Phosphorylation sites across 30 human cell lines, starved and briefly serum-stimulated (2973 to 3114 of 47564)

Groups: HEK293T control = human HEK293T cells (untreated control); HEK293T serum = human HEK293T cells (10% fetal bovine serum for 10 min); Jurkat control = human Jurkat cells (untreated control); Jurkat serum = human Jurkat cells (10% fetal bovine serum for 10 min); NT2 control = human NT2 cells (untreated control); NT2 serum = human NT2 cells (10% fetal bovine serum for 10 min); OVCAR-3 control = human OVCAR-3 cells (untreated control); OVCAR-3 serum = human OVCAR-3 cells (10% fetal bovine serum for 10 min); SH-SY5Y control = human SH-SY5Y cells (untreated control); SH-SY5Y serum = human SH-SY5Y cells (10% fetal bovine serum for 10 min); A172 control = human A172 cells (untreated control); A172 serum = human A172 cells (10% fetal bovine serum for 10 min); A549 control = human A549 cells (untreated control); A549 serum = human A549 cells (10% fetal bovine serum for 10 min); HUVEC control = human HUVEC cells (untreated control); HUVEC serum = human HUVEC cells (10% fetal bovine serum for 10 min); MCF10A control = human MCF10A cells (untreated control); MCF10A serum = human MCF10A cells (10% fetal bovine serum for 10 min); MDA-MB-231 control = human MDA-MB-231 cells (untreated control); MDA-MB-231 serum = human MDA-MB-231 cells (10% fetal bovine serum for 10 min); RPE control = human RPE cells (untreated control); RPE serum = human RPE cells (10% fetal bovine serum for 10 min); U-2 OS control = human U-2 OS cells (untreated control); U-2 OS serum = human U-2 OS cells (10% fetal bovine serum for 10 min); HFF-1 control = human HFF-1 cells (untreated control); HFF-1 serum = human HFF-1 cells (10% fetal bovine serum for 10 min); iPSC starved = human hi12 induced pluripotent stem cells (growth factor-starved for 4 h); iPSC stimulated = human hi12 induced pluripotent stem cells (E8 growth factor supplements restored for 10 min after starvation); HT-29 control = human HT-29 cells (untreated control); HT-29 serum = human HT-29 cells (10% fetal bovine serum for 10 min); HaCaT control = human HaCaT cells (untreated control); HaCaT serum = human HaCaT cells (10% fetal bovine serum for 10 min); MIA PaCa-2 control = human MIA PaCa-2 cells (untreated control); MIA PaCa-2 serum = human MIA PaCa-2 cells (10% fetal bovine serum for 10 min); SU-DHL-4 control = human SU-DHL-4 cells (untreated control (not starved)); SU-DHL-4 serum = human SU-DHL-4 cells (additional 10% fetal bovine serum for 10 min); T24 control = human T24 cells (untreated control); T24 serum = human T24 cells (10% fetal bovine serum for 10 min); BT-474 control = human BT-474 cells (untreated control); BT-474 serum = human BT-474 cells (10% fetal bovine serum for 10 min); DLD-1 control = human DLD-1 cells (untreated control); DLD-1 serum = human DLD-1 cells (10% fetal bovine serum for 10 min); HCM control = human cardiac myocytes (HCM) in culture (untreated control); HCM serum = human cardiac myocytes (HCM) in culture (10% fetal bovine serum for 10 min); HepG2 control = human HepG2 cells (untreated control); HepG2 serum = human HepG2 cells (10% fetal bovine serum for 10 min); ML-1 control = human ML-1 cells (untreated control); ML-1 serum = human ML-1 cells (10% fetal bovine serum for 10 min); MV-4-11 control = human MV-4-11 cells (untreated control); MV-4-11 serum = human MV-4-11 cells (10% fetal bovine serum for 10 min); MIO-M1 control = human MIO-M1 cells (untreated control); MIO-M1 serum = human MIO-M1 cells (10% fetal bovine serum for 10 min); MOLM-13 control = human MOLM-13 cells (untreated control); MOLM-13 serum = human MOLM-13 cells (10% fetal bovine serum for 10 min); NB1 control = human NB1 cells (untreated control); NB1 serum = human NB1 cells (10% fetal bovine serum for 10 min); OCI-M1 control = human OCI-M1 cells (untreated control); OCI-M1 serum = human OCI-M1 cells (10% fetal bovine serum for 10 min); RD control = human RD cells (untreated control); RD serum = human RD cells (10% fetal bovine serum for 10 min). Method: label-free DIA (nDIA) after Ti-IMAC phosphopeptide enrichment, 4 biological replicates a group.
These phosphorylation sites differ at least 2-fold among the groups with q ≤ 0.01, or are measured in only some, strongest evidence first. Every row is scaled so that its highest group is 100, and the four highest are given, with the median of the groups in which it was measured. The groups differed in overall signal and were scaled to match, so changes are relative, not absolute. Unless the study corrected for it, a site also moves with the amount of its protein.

| gene | site | accession | description | levels |
| --- | --- | --- | --- | --- |
| AHNAK | T590 | Q09666 | Neuroblast differentiation-associated protein AHNAK | MIO-M1 serum (100), MCF10A serum (97), MIO-M1 control (92), HCM control (70), median of 46 (9) |
| DLC1 | S642 | Q96QB1 | Rho GTPase-activating protein 7 | HUVEC control (100), HCM control (95), HUVEC serum (78), RPE serum (61), median of 30 (6) |
| SETD2 | S676 | Q9BYW2 | Histone-lysine N-methyltransferase SETD2 | MV-4-11 serum (100), Jurkat serum (92), Jurkat control (88), MV-4-11 control (88), median of 60 (14) |
| RNF4 | T112 | P78317 | E3 ubiquitin-protein ligase RNF4 | OCI-M1 control (100), OCI-M1 serum (60), MIA PaCa-2 control (21), MIO-M1 control (19), median of 32 (4) |
| FBRSL1 | S487 | Q9HCM7 | Fibrosin-1-like protein | MV-4-11 serum (100), MV-4-11 control (92), OVCAR-3 serum (65), MOLM-13 control (49), median of 36 (5) |
| TUBB4B | S78 | P68371 | Tubulin beta-4B chain | MOLM-13 serum (100), MOLM-13 control (89), SU-DHL-4 control (26), OCI-M1 control (25), median of 56 (3) |
| IRS2 | S1162 | Q9Y4H2 | Insulin receptor substrate 2 | HFF-1 control (100), HT-29 control (62), HT-29 serum (60), RPE control (56), median of 50 (5) |
| PTK2 | S722 | Q05397 | Focal adhesion kinase 1 | HT-29 control (100), ML-1 control (73), HT-29 serum (70), A549 control (68), median of 60 (17) |
| ETV6 | S184 | P41212 | Transcription factor ETV6 | HT-29 control (100), HT-29 serum (94), MV-4-11 control (53), MV-4-11 serum (49), median of 56 (21) |
| NASP | T683 | P49321 | Nuclear autoantigenic sperm protein | iPSC stimulated (100), iPSC starved (87), NT2 serum (51), NT2 control (47), median of 56 (10) |
| ARFGAP2 | S240 | Q8N6H7 | ADP-ribosylation factor GTPase-activating protein 2 | HT-29 control (100), HCM control (65), BT-474 control (53), HFF-1 control (47), median of 60 (17) |
| DCAF10 | S349 | Q5QP82 | DDB1- and CUL4-associated factor 10 | HCM serum (100), HFF-1 serum (87), MIA PaCa-2 serum (72), HUVEC serum (69), median of 56 (30) |
| BCL9 | S35 | O00512 | B-cell CLL/lymphoma 9 protein | RD control (100), RD serum (88), NB1 serum (80), NB1 control (79), median of 58 (4) |
| ITGB4 | S1084 | P16144 | Integrin beta-4 | MCF10A control (100), HaCaT control (80), MCF10A serum (73), HaCaT serum (71), median of 18 (12) |
| FOXK2 | S424 | Q01167 | Forkhead box protein K2 | SH-SY5Y control (100), SH-SY5Y serum (85), HFF-1 control (69), A549 control (66), median of 60 (16) |
| SLC4A7 | S1213 | Q9Y6M7 | Sodium bicarbonate cotransporter 3 | MIA PaCa-2 control (100), MIA PaCa-2 serum (91), OVCAR-3 control (66), OVCAR-3 serum (65), median of 56 (9) |
| C6orf132 | S260 | Q5T0Z8 | Uncharacterized protein C6orf132 | HaCaT serum (100), HaCaT control (81), OVCAR-3 control (61), MCF10A control (53), median of 24 (10) |
| POP1 | S927 | Q99575 | Ribonucleases P/MRP protein subunit POP1 | A549 control (100), MOLM-13 control (96), OCI-M1 control (94), MCF10A control (94), median of 40 (41) |
| TUT4 | S209 | Q5TAX3 | Terminal uridylyltransferase 4 | HEK293T control (100), HaCaT control (73), NT2 control (66), SU-DHL-4 control (65), median of 42 (13) |
| ARAP3 | T1348 | Q8WWN8 | Arf-GAP with Rho-GAP domain, ANK repeat and PH domain-containing protein 3 | HUVEC serum (100), MCF10A serum (81), HUVEC control (65), MCF10A control (40), median of 50 (11) |
| ARHGEF26 | T370 | Q96DR7 | Rho guanine nucleotide exchange factor 26 | HEK293T control (100), MDA-MB-231 control (80), NT2 serum (74), HEK293T serum (64), median of 34 (7) |
| RIC1 | T992 | Q4ADV7 | Guanine nucleotide exchange factor subunit RIC1 | OCI-M1 control (100), OCI-M1 serum (100), HFF-1 control (42), HUVEC control (39), median of 48 (13) |
| SCRIB | S1541 | Q14160 | Protein scribble homolog | HepG2 control (100), HFF-1 control (87), HepG2 serum (79), HCM control (49), median of 54 (22) |
| UBR1 | S1593 | Q8IWV7 | E3 ubiquitin-protein ligase UBR1 | ML-1 control (100), ML-1 serum (89), MCF10A control (81), MCF10A serum (77), median of 60 (5) |
| LMNA | S616 | P02545 | Prelamin-A/C | MCF10A control (100), MCF10A serum (80), HT-29 control (31), HaCaT serum (28), median of 54 (6) |
| ADD1 | S481 | P35611 | Alpha-adducin | HCM serum (100), HCM control (86), DLD-1 serum (82), SU-DHL-4 serum (52), median of 30 (26) |
| TRIM41 | S447 | Q8WV44 | E3 ubiquitin-protein ligase TRIM41 | MCF10A control (100), SU-DHL-4 control (86), MCF10A serum (85), SU-DHL-4 serum (82), median of 52 (13) |
| SLBP | S23 | Q14493 | Histone RNA hairpin-binding protein | SU-DHL-4 control (100), SU-DHL-4 serum (90), HT-29 control (85), Jurkat control (81), median of 52 (9) |
| TMEM200A | S374 | Q86VY9 | Transmembrane protein 200A | HCM control (100), HCM serum (92), DLD-1 control (57), DLD-1 serum (52), median of 26 (6) |
| GNA12 | S40 | Q03113 | Guanine nucleotide-binding protein subunit alpha-12 | MIO-M1 serum (100), HCM serum (99), ML-1 serum (60), HFF-1 serum (53), median of 24 (3) |
| C2CD4C | S178 | Q8TF44 | C2 calcium-dependent domain-containing protein 4C | A172 serum (100), A172 control (88), U-2 OS control (48), MIA PaCa-2 serum (43), median of 50 (3) |
| DKC1 | S494 | O60832 | H/ACA ribonucleoprotein complex subunit DKC1 | HaCaT control (100), MIA PaCa-2 control (97), MIA PaCa-2 serum (93), HaCaT serum (84), median of 60 (3) |
| TACC2 | S2440 | O95359 | Transforming acidic coiled-coil-containing protein 2 | A549 control (100), A549 serum (92), HaCaT control (67), HaCaT serum (56), median of 54 (16) |
| NAV3 | S1743 | Q8IVL0 | Neuron navigator 3 | A549 serum (100), MV-4-11 serum (41), A549 control (33), MV-4-11 control (30), median of 30 (3) |
| SOBP | S597 | A7XYQ1 | Sine oculis-binding protein homolog | NB1 control (100), NB1 serum (97), RD control (70), RD serum (62), median of 32 (9) |
| CYS1 | S59 | Q717R9 | Cystin-1 | HFF-1 control (100), HFF-1 serum (79), MIO-M1 control (64), MIO-M1 serum (59), median of 20 (10) |
| MAP3K20 | S648 | Q9NYL2 | Mitogen-activated protein kinase kinase kinase 20 | T24 control (100), T24 serum (56), HFF-1 control (54), MCF10A control (48), median of 56 (14) |
| NMI | S16 | Q13287 | N-myc-interactor | T24 serum (100), A172 serum (59), A172 control (47), HT-29 serum (33), median of 32 (16) |
| FAM83G | S666 | A6ND36 | Protein FAM83G | MDA-MB-231 serum (100), MDA-MB-231 control (88), iPSC starved (59), iPSC stimulated (57), median of 38 (9) |
| GCC2 | T49 | Q8IWJ2 | GRIP and coiled-coil domain-containing protein 2 | Jurkat control (100), Jurkat serum (96), RD control (83), RD serum (83), median of 18 (32) |
| BOD1L1 | T660 | Q8NFC6 | Biorientation of chromosomes in cell division protein 1-like 1 | SU-DHL-4 control (100), SU-DHL-4 serum (97), HFF-1 serum (56), RPE control (41), median of 46 (20) |
| TMPO | S66 | P42166 | Lamina-associated polypeptide 2, isoform alpha | Jurkat serum (100), Jurkat control (72), A549 control (66), MDA-MB-231 serum (66), median of 60 (18) |
| CLTC | S67 | Q00610 | Clathrin heavy chain 1 | T24 control (100), HCM serum (82), HCM control (71), NB1 control (41), median of 50 (9) |
| FNIP1 | S220 | Q8TF40 | Folliculin-interacting protein 1 | HT-29 serum (100), HT-29 control (96), NB1 serum (68), NB1 control (60), median of 50 (14) |
| GOLGA3 | S465 | Q08378 | Golgin subfamily A member 3 | HCM serum (100), HCM control (61), RPE serum (53), HFF-1 serum (49), median of 58 (11) |
| PLEKHA4 | S345 | Q9H4M7 | Pleckstrin homology domain-containing family A member 4 | HFF-1 serum (100), HFF-1 control (80), MIA PaCa-2 control (34), HCM control (34), median of 36 (7) |
| TNS3 | S1441 | Q68CZ2 | Tensin-3 | HaCaT control (100), HaCaT serum (63), MIO-M1 control (61), A549 control (54), median of 38 (21) |
| SPEN | S740 | Q96T58 | Msx2-interacting protein | HEK293T control (100), SU-DHL-4 control (71), SH-SY5Y control (69), Jurkat control (69), median of 60 (17) |
| ANKS1A | S917 | Q92625 | Ankyrin repeat and SAM domain-containing protein 1A | HepG2 serum (100), HFF-1 serum (80), OVCAR-3 control (75), OVCAR-3 serum (75), median of 50 (13) |
| ELP1 | S471 | O95163 | Elongator complex protein 1 | HepG2 serum (100), MIA PaCa-2 serum (87), HepG2 control (85), MCF10A control (74), median of 52 (14) |
| ERBB3 | S686 | P21860 | Receptor tyrosine-protein kinase erbB-3 | OVCAR-3 control (100), HT-29 control (98), HaCaT control (95), HT-29 serum (91), median of 26 (19) |
| TARBP2 | S152 | Q15633 | RISC-loading complex subunit TARBP2 | RD control (100), HepG2 control (81), RD serum (80), HepG2 serum (80), median of 42 (21) |
| PLEKHA7 | S612 | Q6IQ23 | Pleckstrin homology domain-containing family A member 7 | HepG2 control (100), HaCaT control (83), HepG2 serum (75), HaCaT serum (69), median of 48 (10) |
| ARHGAP21 | S443 | Q5T5U3 | Rho GTPase-activating protein 21 | A549 control (100), HFF-1 serum (79), A549 serum (74), HUVEC control (63), median of 50 (24) |
| PITPNM3 | S321 | Q9BZ71 | Membrane-associated phosphatidylinositol transfer protein 3 | MCF10A serum (100), HaCaT control (79), HaCaT serum (77), MCF10A control (74), median of 22 (32) |
| PPRC1 | S1063 | Q5VV67 | Peroxisome proliferator-activated receptor gamma coactivator-related protein 1 | OCI-M1 serum (100), OCI-M1 control (81), MOLM-13 serum (62), Jurkat control (61), median of 54 (9) |
| CTNND1 | S269 | O60716 | Catenin delta-1 | HT-29 control (100), HaCaT control (89), HT-29 serum (82), HUVEC control (51), median of 48 (7) |
| BAIAP2 | S446 | Q9UQB8 | BAR/IMD domain-containing adapter protein 2 | ML-1 serum (100), HaCaT serum (68), ML-1 control (51), OVCAR-3 control (44), median of 40 (11) |
| DENND5A | T1079 | Q6IQ26 | DENN domain-containing protein 5A | HFF-1 control (100), HUVEC control (80), HCM control (78), A172 control (71), median of 60 (23) |
| PEAK1 | S495 | Q9H792 | Inactive tyrosine-protein kinase PEAK1 | HFF-1 serum (100), RPE serum (38), HUVEC serum (26), HCM serum (22), median of 50 (7) |
| AHNAK | S4220 | Q09666 | Neuroblast differentiation-associated protein AHNAK | HaCaT serum (100), HaCaT control (98), A172 serum (60), A172 control (56), median of 38 (5) |
| NOL6 | S811 | Q9H6R4 | Nucleolar protein 6 | HepG2 control (100), HepG2 serum (97), OCI-M1 control (40), OCI-M1 serum (34), median of 58 (9) |
| ANKRD36C | S512 | Q5JPF3 | Ankyrin repeat domain-containing protein 36C | Jurkat serum (100), Jurkat control (96), MDA-MB-231 control (93), A549 serum (88), median of 44 (10) |
| SMARCA4 | S323 | P51532 | SWI/SNF-related matrix-associated actin-dependent regulator of chromatin subfamily A member 4 | BT-474 serum (100), RD control (97), RD serum (96), NB1 serum (95), median of 58 (25) |
| TPX2 | S654 | Q9ULW0 | Targeting protein for Xklp2 | iPSC stimulated (100), SH-SY5Y serum (88), HaCaT serum (78), HEK293T serum (77), median of 32 (28) |
| ABLIM3 | S388 | O94929 | Actin-binding LIM protein 3 | HFF-1 control (100), HFF-1 serum (91), MCF10A control (77), HUVEC serum (69), median of 40 (9) |
| NUP214 | S430 | P35658 | Nuclear pore complex protein Nup214 | SU-DHL-4 control (100), HaCaT control (98), SU-DHL-4 serum (92), BT-474 control (83), median of 58 (46) |
| SIN3B | S122 | O75182 | Paired amphipathic helix protein Sin3b | iPSC stimulated (100), OCI-M1 serum (85), OCI-M1 control (80), A172 control (79), median of 54 (44) |
| PLEKHM3 | S350 | Q6ZWE6 | Pleckstrin homology domain-containing family M member 3 | NB1 serum (100), HCM control (92), NB1 control (79), HCM serum (68), median of 44 (6) |
| CTDSPL2 | T86 | Q05D32 | CTD small phosphatase-like protein 2 | MOLM-13 serum (100), T24 control (94), DLD-1 control (88), MOLM-13 control (87), median of 52 (58) |
| PPP1R35 | S87 | Q8TAP8 | Protein phosphatase 1 regulatory subunit 35 | Jurkat control (100), Jurkat serum (91), A549 control (81), SH-SY5Y control (70), median of 54 (20) |
| CARMIL1 | S1331 | Q5VZK9 | F-actin-uncapping protein LRRC16A | OVCAR-3 serum (100), OVCAR-3 control (91), iPSC stimulated (85), iPSC starved (82), median of 56 (21) |
| GPRIN1 | S452 | Q7Z2K8 | G protein-regulated inducer of neurite outgrowth 1 | NB1 control (100), NB1 serum (93), SH-SY5Y control (74), SH-SY5Y serum (73), median of 56 (9) |
| RAB12 | S106 | Q6IQ22 | Ras-related protein Rab-12 | MIO-M1 serum (100), HCM serum (79), HCM control (72), HFF-1 serum (69), median of 42 (9) |
| PABPC1 | S237 | P11940 | Polyadenylate-binding protein 1 | OCI-M1 control (100), OCI-M1 serum (87), MOLM-13 serum (82), BT-474 control (72), median of 44 (9) |
| SIPA1L1 | S1255 | O43166 | Signal-induced proliferation-associated 1-like protein 1 | HFF-1 control (100), OVCAR-3 control (78), OVCAR-3 serum (61), HCM control (37), median of 50 (12) |
| FSD1 | S313 | Q9BTV5 | Fibronectin type III and SPRY domain-containing protein 1 | SH-SY5Y serum (100), SH-SY5Y control (90), NB1 control (79), NB1 serum (65), median of 40 (14) |
| PHC1 | T922 | P78364 | Polyhomeotic-like protein 1 | iPSC stimulated (100), iPSC starved (87), U-2 OS serum (82), NB1 serum (74), median of 56 (15) |
| MAPK7 | S720 | Q13164 | Mitogen-activated protein kinase 7 | T24 control (100), HFF-1 control (70), HCM control (66), MIO-M1 serum (61), median of 46 (15) |
| CHD4 | S531 | Q14839 | Chromodomain-helicase-DNA-binding protein 4 | SU-DHL-4 serum (100), SU-DHL-4 control (75), SH-SY5Y control (55), U-2 OS serum (51), median of 38 (14) |
| VEPH1 | S449 | Q14D04 | Ventricular zone-expressed PH domain-containing protein homolog 1 | RPE serum (100), RPE control (85), HUVEC control (68), HUVEC serum (67), median of 28 (6) |
| VIM | Y61 | P08670 | Vimentin | HUVEC serum (100), HUVEC control (97), HFF-1 serum (78), HFF-1 control (66), median of 28 (8) |
| KMT2D | T2233 | O14686 | Histone-lysine N-methyltransferase 2D | MV-4-11 serum (100), MOLM-13 serum (69), MOLM-13 control (67), MV-4-11 control (66), median of 60 (18) |
| PKP2 | S102 | Q99959 | Plakophilin-2 | MCF10A control (100), MCF10A serum (81), DLD-1 serum (68), HepG2 serum (65), median of 38 (18) |
| SUGP2 | S96 | Q8IX01 | SURP and G-patch domain-containing protein 2 | MIO-M1 serum (100), HepG2 serum (81), U-2 OS serum (61), MIA PaCa-2 serum (60), median of 48 (9) |
| PRPF6 | S143 | O94906 | Pre-mRNA-processing factor 6 | MIO-M1 serum (100), T24 serum (79), RPE serum (73), HepG2 serum (71), median of 54 (9) |
| ATRX | S962 | P46100 | Transcriptional regulator ATRX | SH-SY5Y serum (100), SH-SY5Y control (96), T24 serum (84), T24 control (61), median of 56 (21) |
| ANK1 | S1666 | P16157 | Ankyrin-1 | OCI-M1 serum (100), OCI-M1 control (92), MIA PaCa-2 serum (64), MIA PaCa-2 control (63), median of 32 (2) |
| MAP7D1 | S125 | Q3KQU3 | MAP7 domain-containing protein 1 | HCM control (100), A172 control (95), HCM serum (78), A172 serum (77), median of 50 (37) |
| APBB2 | S330 | Q92870 | Amyloid beta precursor protein binding family B member 2 | HUVEC serum (100), HUVEC control (73), U-2 OS serum (69), MCF10A serum (52), median of 50 (9) |
| SYNM | S1181 | O15061 | Synemin | NB1 serum (100), NB1 control (73), ML-1 serum (39), MIO-M1 serum (34), median of 26 (3) |
| SASH1 | S839 | O94885 | SAM and SH3 domain-containing protein 1 | HUVEC serum (100), MOLM-13 serum (62), MV-4-11 serum (61), MOLM-13 control (61), median of 36 (15) |
| PALD1 | S406 | Q9ULE6 | Paladin | SU-DHL-4 control (100), SU-DHL-4 serum (88), DLD-1 control (42), DLD-1 serum (41), median of 42 (21) |
| PUF60 | T60 | Q9UHX1 | Poly(U)-binding-splicing factor PUF60 | OCI-M1 control (100), MOLM-13 serum (100), MOLM-13 control (85), OCI-M1 serum (82), median of 44 (12) |
| FAM171A1 | S460 | Q5VUB5 | Protein FAM171A1 | HepG2 control (100), HepG2 serum (57), HUVEC control (41), A172 control (35), median of 44 (5) |
| CCDC85C | S216 | A6NKD9 | Coiled-coil domain-containing protein 85C | NB1 control (100), A172 serum (89), A172 control (66), SH-SY5Y control (63), median of 36 (10) |
| MECOM | S1039 | Q03112 | Histone-lysine N-methyltransferase MECOM | HUVEC control (100), HUVEC serum (89), T24 control (64), HT-29 control (63), median of 38 (29) |
| ESPL1 | S1501 | Q14674 | Separin | MDA-MB-231 serum (100), HEK293T control (50), SU-DHL-4 control (44), NT2 control (37), median of 40 (8) |
| LAD1 | S480 | O00515 | Ladinin-1 | HT-29 control (100), HaCaT serum (80), HaCaT control (59), HT-29 serum (32), median of 14 (10) |
| GAPDH | T229 | P04406 | Glyceraldehyde-3-phosphate dehydrogenase | NT2 control (100), HCM control (93), RPE control (79), NT2 serum (70), median of 22 (24) |
| RAD18 | S471 | Q9NS91 | E3 ubiquitin-protein ligase RAD18 | NT2 control (100), A172 control (77), NT2 serum (74), A172 serum (70), median of 58 (19) |
| CFL1 | S41 | P23528 | Cofilin-1 | MIO-M1 serum (100), MIO-M1 control (78), HT-29 serum (54), HCM control (41), median of 60 (9) |
| FTSJ3 | S676 | Q8IY81 | pre-rRNA 2'-O-ribose RNA methyltransferase FTSJ3 | iPSC stimulated (100), iPSC starved (97), HEK293T control (96), OVCAR-3 control (87), median of 50 (39) |
| TJP3 | S164 | O95049 | Tight junction protein ZO-3 | HT-29 serum (100), HT-29 control (98), BT-474 serum (66), BT-474 control (63), median of 34 (7) |
| JPT2 | S69 | Q9H910 | Jupiter microtubule associated homolog 2 | Jurkat control (100), Jurkat serum (63), T24 control (24), HUVEC serum (24), median of 60 (11) |
| GAB2 | S543 | Q9UQC2 | GRB2-associated-binding protein 2 | NB1 serum (100), OCI-M1 serum (91), A172 serum (89), SH-SY5Y serum (68), median of 54 (13) |
| STXBP4 | S463 | Q6ZWJ1 | Syntaxin-binding protein 4 | ML-1 serum (100), HFF-1 serum (76), HEK293T serum (68), ML-1 control (54), median of 40 (15) |
| WDR24 | S484 | Q96S15 | GATOR2 complex protein WDR24 | HaCaT serum (100), HCM serum (79), T24 control (78), MV-4-11 control (71), median of 46 (7) |
| FAM110B | S301 | Q8TC76 | Protein FAM110B | HCM control (100), HCM serum (96), NB1 control (64), NB1 serum (64), median of 46 (15) |
| UIMC1 | S627 | Q96RL1 | BRCA1-A complex subunit RAP80 | T24 serum (100), iPSC stimulated (77), U-2 OS serum (76), NT2 serum (65), median of 54 (12) |
| HMGN3 | S31 | Q15651 | High mobility group nucleosome-binding domain-containing protein 3 | ML-1 control (100), ML-1 serum (86), T24 control (82), SH-SY5Y control (73), median of 60 (15) |
| SIPA1L1 | S1366 | O43166 | Signal-induced proliferation-associated 1-like protein 1 | HCM serum (100), DLD-1 serum (84), DLD-1 control (81), BT-474 serum (74), median of 46 (27) |
| KPNA2 | T9 | P52292 | Importin subunit alpha-1 | OVCAR-3 control (100), HaCaT serum (80), HaCaT control (78), MIA PaCa-2 control (70), median of 30 (4) |
| BAZ2B | S405 | Q9UIF8 | Bromodomain adjacent to zinc finger domain protein 2B | MOLM-13 control (100), MOLM-13 serum (98), MV-4-11 serum (91), MV-4-11 control (90), median of 50 (8) |
| PPP1R35 | S47 | Q8TAP8 | Protein phosphatase 1 regulatory subunit 35 | SH-SY5Y control (100), SH-SY5Y serum (98), MDA-MB-231 control (81), MIO-M1 control (77), median of 36 (42) |
| SMARCA5 | S116 | O60264 | SWI/SNF-related matrix-associated actin-dependent regulator of chromatin subfamily A member 5 | SU-DHL-4 control (100), SU-DHL-4 serum (90), HaCaT control (48), NT2 serum (45), median of 48 (4) |
| ARHGAP12 | T639 | Q8IWW6 | Rho GTPase-activating protein 12 | HepG2 serum (100), ML-1 serum (52), HFF-1 serum (47), A549 control (45), median of 48 (9) |
| ARHGEF12 | T703 | Q9NZN5 | Rho guanine nucleotide exchange factor 12 | HCM serum (100), BT-474 serum (78), ML-1 serum (58), HFF-1 serum (46), median of 52 (9) |
| BCAR3 | S363 | O75815 | Breast cancer anti-estrogen resistance protein 3 | T24 control (100), T24 serum (97), MDA-MB-231 control (69), RD serum (42), median of 48 (7) |
| GAS7 | S117 | O60861 | Growth arrest-specific protein 7 | Jurkat serum (100), Jurkat control (96), MOLM-13 serum (39), MOLM-13 control (32), median of 32 (6) |
| ZC2HC1A | S223 | Q96GY0 | Zinc finger C2HC domain-containing protein 1A | NB1 serum (100), NB1 control (97), SH-SY5Y serum (83), SH-SY5Y control (75), median of 44 (18) |
| GIT2 | S559 | Q14161 | ARF GTPase-activating protein GIT2 | HFF-1 control (100), HFF-1 serum (89), HCM control (57), HCM serum (54), median of 40 (21) |
| ANKRD63 | S203 | C9JTQ0 | Ankyrin repeat domain-containing protein 63 | NB1 control (100), NB1 serum (90), HEK293T control (32), HEK293T serum (27), median of 36 (6) |
| RALGAPB | S1300 | Q86X10 | Ral GTPase-activating protein subunit beta | HT-29 control (100), HEK293T control (74), HCM serum (67), HCM control (65), median of 54 (6) |
| ARIH2 | S353 | O95376 | E3 ubiquitin-protein ligase ARIH2 | SU-DHL-4 control (100), SU-DHL-4 serum (80), NT2 control (70), NT2 serum (58), median of 40 (8) |
| ANXA2 | S26 | P07355 | Annexin A2 | MIO-M1 serum (100), HCM control (99), HFF-1 control (94), HCM serum (94), median of 44 (7) |
| MAST4 | S2442 | O15021 | Microtubule-associated serine/threonine-protein kinase 4 | MCF10A serum (100), MCF10A control (98), HUVEC serum (60), HaCaT serum (54), median of 26 (8) |
| PRRC2B | S480 | Q5JSZ5 | Protein PRRC2B | OVCAR-3 serum (100), HEK293T control (100), T24 control (83), HT-29 control (82), median of 60 (5) |
| FASN | S1174 | P49327 | Fatty acid synthase | Jurkat serum (100), Jurkat control (98), SU-DHL-4 control (58), SU-DHL-4 serum (50), median of 58 (3) |
| GPATCH2 | S54 | Q9NW75 | G patch domain-containing protein 2 | MIA PaCa-2 control (100), MIA PaCa-2 serum (100), NT2 control (83), T24 serum (69), median of 40 (3) |
| SPECC1L | S868 | Q69YQ0 | Cytospin-A | RPE serum (100), HFF-1 serum (76), HCM serum (68), HUVEC serum (45), median of 60 (8) |
| EPB41L5 | S517 | Q9HCM4 | Band 4.1-like protein 5 | HUVEC control (100), HFF-1 control (91), HUVEC serum (80), NT2 control (75), median of 50 (23) |
| SORBS3 | S13 | O60504 | Vinexin | HCM control (100), HepG2 serum (78), HepG2 control (77), HCM serum (74), median of 26 (6) |
| CEP68 | S447 | Q76N32 | Centrosomal protein of 68 kDa | HFF-1 control (100), HUVEC serum (39), NB1 control (36), SH-SY5Y serum (27), median of 50 (5) |
| SRRM1 | S740 | Q8IYB3 | Serine/arginine repetitive matrix protein 1 | Jurkat control (100), NT2 control (95), HEK293T control (72), MIA PaCa-2 control (70), median of 56 (4) |
| NACAD | S1307 | O15069 | NAC-alpha domain-containing protein 1 | NB1 control (100), NB1 serum (91), HFF-1 serum (15), A172 control (12), median of 24 (2) |
| RRP1B | S736 | Q14684 | Ribosomal RNA processing protein 1 homolog B | HCM serum (100), iPSC stimulated (96), NT2 control (95), DLD-1 serum (93), median of 54 (28) |
| TP53BP1 | S598 | Q12888 | TP53-binding protein 1 | ML-1 serum (100), ML-1 control (95), NB1 control (73), NB1 serum (69), median of 48 (8) |
| ATG2A | S1327 | Q2TAZ0 | Autophagy-related protein 2 homolog A | BT-474 serum (100), HT-29 control (79), HT-29 serum (73), BT-474 control (31), median of 58 (5) |
| MCM6 | S219 | Q14566 | DNA replication licensing factor MCM6 | MOLM-13 control (100), MOLM-13 serum (91), Jurkat control (84), HEK293T control (79), median of 58 (13) |
| UGP2 | S448 | Q16851 | UTP--glucose-1-phosphate uridylyltransferase | iPSC stimulated (100), iPSC starved (50), DLD-1 serum (35), DLD-1 control (23), median of 58 (6) |
| AKIRIN1 | S22 | Q9H9L7 | Akirin-1 | NT2 control (100), iPSC starved (99), iPSC stimulated (94), NT2 serum (83), median of 60 (14) |